Title: Lipid profiles of human A375 melanoma cells: parental, vemurafenib-resistant, and resistant with ranolazine

A375 is a human melanoma cell line carrying the BRAF V600E mutation. Resistant populations were derived by exposing the cells to a high dose of the BRAF inhibitor vemurafenib for a week, then a lower dose for several more weeks until resistant colonies grew out. One set of resistant cells was also exposed to ranolazine, an anti-anginal drug that blocks the late sodium current in heart muscle and is used here to inhibit fatty acid oxidation. Lipids were extracted in methanol and measured by reversed-phase LC-MS in negative ion mode.

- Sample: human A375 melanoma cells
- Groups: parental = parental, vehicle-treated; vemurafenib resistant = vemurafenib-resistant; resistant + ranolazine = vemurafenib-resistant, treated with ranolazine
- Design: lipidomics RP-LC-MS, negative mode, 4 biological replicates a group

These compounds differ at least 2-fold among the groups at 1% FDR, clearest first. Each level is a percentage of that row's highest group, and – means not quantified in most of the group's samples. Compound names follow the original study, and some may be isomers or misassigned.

- GD1a 42:2;O2: parental = 28, vemurafenib resistant = 100, resistant + ranolazine = 3
- CL 73:5: parental = 3, vemurafenib resistant = 100, resistant + ranolazine = 37
- GM3 42:2;O2: parental = 100, vemurafenib resistant = 80, resistant + ranolazine = 3
- HexCer 36:1;O2: parental = 99, vemurafenib resistant = 100, resistant + ranolazine = 2
- Hex2Cer 40:1;O2: parental = 13, vemurafenib resistant = 100, resistant + ranolazine = 4
- HexCer 18:1;O2/22:0: parental = 100, vemurafenib resistant = 69, resistant + ranolazine = 8
- HexCer 41:1;O2: parental = 100, vemurafenib resistant = 58, resistant + ranolazine = 11
- HexCer 18:1;O2/24:0: parental = 100, vemurafenib resistant = 51, resistant + ranolazine = 12
- Hex2Cer 42:2;O2: parental = 17, vemurafenib resistant = 100, resistant + ranolazine = 9
- CL 15:0_18:1_16:0_18:1: parental = 12, vemurafenib resistant = 100, resistant + ranolazine = 59
- CL 68:2: parental = 14, vemurafenib resistant = 100, resistant + ranolazine = 73
- PC O-18:1_18:1: parental = 61, vemurafenib resistant = 16, resistant + ranolazine = 100
- PA 16:0_16:0: parental = 100, vemurafenib resistant = 16, resistant + ranolazine = 12
- HexCer 18:1;O2/24:1: parental = 100, vemurafenib resistant = 74, resistant + ranolazine = 17
- Cer 18:1;O2/18:0: parental = 100, vemurafenib resistant = 40, resistant + ranolazine = 11
- Hex2Cer 42:1;O2: parental = 26, vemurafenib resistant = 100, resistant + ranolazine = 13
- Cer 36:1;O2: parental = 100, vemurafenib resistant = 37, resistant + ranolazine = 11
- Cer 18:1;O2/22:0: parental = 100, vemurafenib resistant = 50, resistant + ranolazine = 21
- Hex3Cer 34:1;O2: parental = 13, vemurafenib resistant = 33, resistant + ranolazine = 100
- PC O-18:2_18:1: parental = 40, vemurafenib resistant = 19, resistant + ranolazine = 100
- CL 14:0_18:1_18:1_16:0: parental = 20, vemurafenib resistant = 100, resistant + ranolazine = 73
- PC 18:1_24:0: parental = 83, vemurafenib resistant = 17, resistant + ranolazine = 100
- CL 71:5 or PG 18:1_14:0: parental = 14, vemurafenib resistant = 100, resistant + ranolazine = 80
- PC O-18:1_16:0: parental = 52, vemurafenib resistant = 24, resistant + ranolazine = 100
- PG 18:0_18:1: parental = 23, vemurafenib resistant = 76, resistant + ranolazine = 100
- PC O-20:0_16:0: parental = 16, vemurafenib resistant = 33, resistant + ranolazine = 100
- CL 18:1_16:0_16:0_18:1: parental = 18, vemurafenib resistant = 100, resistant + ranolazine = 91
- PI 18:0_20:2: parental = 100, vemurafenib resistant = 21, resistant + ranolazine = 45
- PC 18:1_24:1: parental = 71, vemurafenib resistant = 23, resistant + ranolazine = 100
- CL 70:3: parental = 19, vemurafenib resistant = 100, resistant + ranolazine = 75
- Cer 18:2;O2/18:0: parental = 100, vemurafenib resistant = 32, resistant + ranolazine = 15
- PC O-20:0_18:1: parental = 100, vemurafenib resistant = 45, resistant + ranolazine = 22
- PE 18:1_22:0: parental = 100, vemurafenib resistant = 56, resistant + ranolazine = 30
- Hex2Cer 34:1;O2: parental = 24, vemurafenib resistant = 100, resistant + ranolazine = 40
- PE O-16:1_20:5: parental = 81, vemurafenib resistant = 30, resistant + ranolazine = 100
- PE O-18:1_22:4: parental = 28, vemurafenib resistant = 56, resistant + ranolazine = 100
- CL 18:1_16:0_18:1_18:1: parental = 23, vemurafenib resistant = 100, resistant + ranolazine = 93
- PC O-18:1_20:4: parental = 43, vemurafenib resistant = 24, resistant + ranolazine = 100
- HexCer 16:0;O3/22:6: parental = 34, vemurafenib resistant = 93, resistant + ranolazine = 100
- PS 18:1_24:0: parental = 61, vemurafenib resistant = 32, resistant + ranolazine = 100
- GM1 42:2;O2: parental = 24, vemurafenib resistant = 53, resistant + ranolazine = 100
- CL 71:3: parental = 26, vemurafenib resistant = 100, resistant + ranolazine = 62
- PC O-16:0_14:0: parental = 100, vemurafenib resistant = 27, resistant + ranolazine = 81
- PI 18:1_18:1: parental = 100, vemurafenib resistant = 48, resistant + ranolazine = 31
- PG 16:1_18:1: parental = 29, vemurafenib resistant = 100, resistant + ranolazine = 63
- CL 75:7: parental = 29, vemurafenib resistant = 100, resistant + ranolazine = 63
- CL 79:5: parental = 25, vemurafenib resistant = 73, resistant + ranolazine = 100
- CL 87:17: parental = 100, vemurafenib resistant = 36, resistant + ranolazine = 93
- Cer 16:1;O2/24:1: parental = 100, vemurafenib resistant = 51, resistant + ranolazine = 32
- PI 39:3: parental = 100, vemurafenib resistant = 22, resistant + ranolazine = 56
- PC 17:1_20:4: parental = 32, vemurafenib resistant = 100, resistant + ranolazine = 52
- PC 16:0_24:1: parental = 78, vemurafenib resistant = 28, resistant + ranolazine = 100
- CL 18:2_18:1_18:2_18:2: parental = 35, vemurafenib resistant = 100, resistant + ranolazine = 86
- PG 16:0_16:0: parental = 30, vemurafenib resistant = 100, resistant + ranolazine = 66
- Cer 15:0;O2/26:1: parental = 100, vemurafenib resistant = 50, resistant + ranolazine = 36
- PI 19:1_18:1: parental = 100, vemurafenib resistant = 31, resistant + ranolazine = 29
- LPI 18:0: parental = 35, vemurafenib resistant = 71, resistant + ranolazine = 100
- PG 16:0_18:1: parental = 29, vemurafenib resistant = 100, resistant + ranolazine = 76
- PI 16:0_16:1: parental = 100, vemurafenib resistant = 74, resistant + ranolazine = 26
- PC 18:1_22:1: parental = 69, vemurafenib resistant = 28, resistant + ranolazine = 100
- PE 17:0_20:4: parental = 38, vemurafenib resistant = 100, resistant + ranolazine = 29
- CL 76:7: parental = 39, vemurafenib resistant = 100, resistant + ranolazine = 29
- PC 14:0_14:0: parental = 100, vemurafenib resistant = 32, resistant + ranolazine = 40
- CL 21:0_20:4_16:0_18:1: parental = 29, vemurafenib resistant = 100, resistant + ranolazine = 76
- PE 18:1_20:2: parental = 66, vemurafenib resistant = 100, resistant + ranolazine = 40
- PI 17:0_18:1: parental = 100, vemurafenib resistant = 52, resistant + ranolazine = 24
- PG 22:6_22:6: parental = 27, vemurafenib resistant = 83, resistant + ranolazine = 100
- PI 16:1_18:1: parental = 90, vemurafenib resistant = 100, resistant + ranolazine = 37
- PC 20:1_18:1: parental = 61, vemurafenib resistant = 33, resistant + ranolazine = 100
- CL 69:3: parental = 40, vemurafenib resistant = 100, resistant + ranolazine = 87
- PC 16:1_18:2: parental = 36, vemurafenib resistant = 83, resistant + ranolazine = 100
- CL 17:1_18:1_18:1_18:2: parental = 42, vemurafenib resistant = 68, resistant + ranolazine = 100
- PC 17:1_18:2: parental = 39, vemurafenib resistant = 100, resistant + ranolazine = 91
- PC 18:2_22:6: parental = 92, vemurafenib resistant = 35, resistant + ranolazine = 100
- SM 34:1;O2: parental = 43, vemurafenib resistant = 61, resistant + ranolazine = 100
- PS 18:0_20:4: parental = 44, vemurafenib resistant = 100, resistant + ranolazine = 35
- PE 18:1_24:0: parental = 100, vemurafenib resistant = 44, resistant + ranolazine = 55
- SM 36:1;O2: parental = 92, vemurafenib resistant = 100, resistant + ranolazine = 45
- PIP 16:0_13:0: parental = 32, vemurafenib resistant = 100, resistant + ranolazine = 63
- LPE 18:0: parental = 100, vemurafenib resistant = 50, resistant + ranolazine = 41
- PC 17:0_20:4: parental = 35, vemurafenib resistant = 100, resistant + ranolazine = 57
- PE O-38:2: parental = 98, vemurafenib resistant = 41, resistant + ranolazine = 100
- PG 18:1_22:6: parental = 100, vemurafenib resistant = 38, resistant + ranolazine = 91
- CL 79:7: parental = 40, vemurafenib resistant = 100, resistant + ranolazine = 68
- PI 17:1_18:1: parental = 82, vemurafenib resistant = 100, resistant + ranolazine = 36
- SM 32:1;O2: parental = 38, vemurafenib resistant = 100, resistant + ranolazine = 94
- PC 18:1_20:4: parental = 35, vemurafenib resistant = 100, resistant + ranolazine = 40
- PE 18:0_18:1: parental = 100, vemurafenib resistant = 21, resistant + ranolazine = 24
- Cer 15:0;O2/26:2: parental = 100, vemurafenib resistant = 67, resistant + ranolazine = 48
- PC O-16:0_16:0: parental = 49, vemurafenib resistant = 35, resistant + ranolazine = 100
- PE 20:0_18:1: parental = 100, vemurafenib resistant = 48, resistant + ranolazine = 43
- PE O-16:1_16:0: parental = 31, vemurafenib resistant = 89, resistant + ranolazine = 100
- PC 15:0_20:4: parental = 24, vemurafenib resistant = 100, resistant + ranolazine = 66
- PC O-18:1_22:5: parental = 30, vemurafenib resistant = 41, resistant + ranolazine = 100
- CL 74:1: parental = 100, vemurafenib resistant = 21, resistant + ranolazine = 24
- PC 16:0_16:0: parental = 42, vemurafenib resistant = 91, resistant + ranolazine = 100
- PS 17:0_18:1: parental = 40, vemurafenib resistant = 100, resistant + ranolazine = 94
- PI 18:0_20:3: parental = 75, vemurafenib resistant = 50, resistant + ranolazine = 100
- SM 34:2;O2: parental = 43, vemurafenib resistant = 58, resistant + ranolazine = 100
- PC 16:0_17:0: parental = 44, vemurafenib resistant = 94, resistant + ranolazine = 100
- CL 74:7: parental = 59, vemurafenib resistant = 100, resistant + ranolazine = 45
- CL 77:6: parental = 33, vemurafenib resistant = 92, resistant + ranolazine = 100
- PE O-18:1_18:1: parental = 100, vemurafenib resistant = 30, resistant + ranolazine = 88
- PC 16:1_16:1: parental = 42, vemurafenib resistant = 57, resistant + ranolazine = 100
- Cer 18:1;O2/24:0: parental = 100, vemurafenib resistant = 62, resistant + ranolazine = 47
- PE 18:0_20:4: parental = 65, vemurafenib resistant = 100, resistant + ranolazine = 36
- PA 16:0_18:1: parental = 100, vemurafenib resistant = 36, resistant + ranolazine = 33
- MLCL 52:2 or LPC 18:0: parental = 100, vemurafenib resistant = 42, resistant + ranolazine = 44
- PG 18:1_18:1: parental = 35, vemurafenib resistant = 86, resistant + ranolazine = 100
- PE O-18:2_18:1: parental = 64, vemurafenib resistant = 34, resistant + ranolazine = 100
- PC O-16:1_22:5: parental = 35, vemurafenib resistant = 82, resistant + ranolazine = 100
- PE 16:0_20:4: parental = 63, vemurafenib resistant = 100, resistant + ranolazine = 39
- PI 18:1_22:6: parental = 100, vemurafenib resistant = 92, resistant + ranolazine = 49
- CL 78:1: parental = 100, vemurafenib resistant = 49, resistant + ranolazine = 44
- PC 16:0_18:1: parental = 100, vemurafenib resistant = 32, resistant + ranolazine = 37
- PG 15:0_18:1: parental = 31, vemurafenib resistant = 100, resistant + ranolazine = 41
- PC 18:1_22:4: parental = 35, vemurafenib resistant = 100, resistant + ranolazine = 66
- MLCL 61:2 or PA 16:0_16:1: parental = 100, vemurafenib resistant = 41, resistant + ranolazine = 43
- PE O-18:1_22:5: parental = 41, vemurafenib resistant = 46, resistant + ranolazine = 100
- PC 16:0_22:1: parental = 63, vemurafenib resistant = 41, resistant + ranolazine = 100
- CL 66:1: parental = 100, vemurafenib resistant = 68, resistant + ranolazine = 42
- PS 18:0_20:3: parental = 46, vemurafenib resistant = 67, resistant + ranolazine = 100
- PC O-16:0_16:1: parental = 40, vemurafenib resistant = 36, resistant + ranolazine = 100
- PE 16:1_18:1: parental = 100, vemurafenib resistant = 81, resistant + ranolazine = 42
- CL 82:11: parental = 100, vemurafenib resistant = 46, resistant + ranolazine = 46
- PE 16:0_16:1: parental = 100, vemurafenib resistant = 71, resistant + ranolazine = 42
- HexCer 36:4;O3: parental = 39, vemurafenib resistant = 100, resistant + ranolazine = 82
- HexCer 16:0;O2/18:1: parental = 100, vemurafenib resistant = 80, resistant + ranolazine = 46
- HexCer 16:0;O3/20:5: parental = 46, vemurafenib resistant = 41, resistant + ranolazine = 100
- PA 18:1_18:1: parental = 100, vemurafenib resistant = 65, resistant + ranolazine = 43
- PC O-16:0_20:4: parental = 47, vemurafenib resistant = 59, resistant + ranolazine = 100

Ceramides, several hexosylceramides and the ganglioside GM3 are highest in parental cells. Many cardiolipins, the inner mitochondrial membrane lipids, peak in resistant cells, which fits the reported shift toward mitochondrial respiration and fatty acid oxidation. Several ether-linked phosphatidylcholines peak in ranolazine-exposed cells. The resistant populations were selected over weeks under drug pressure, so they differ from parental cells by more than acute drug exposure.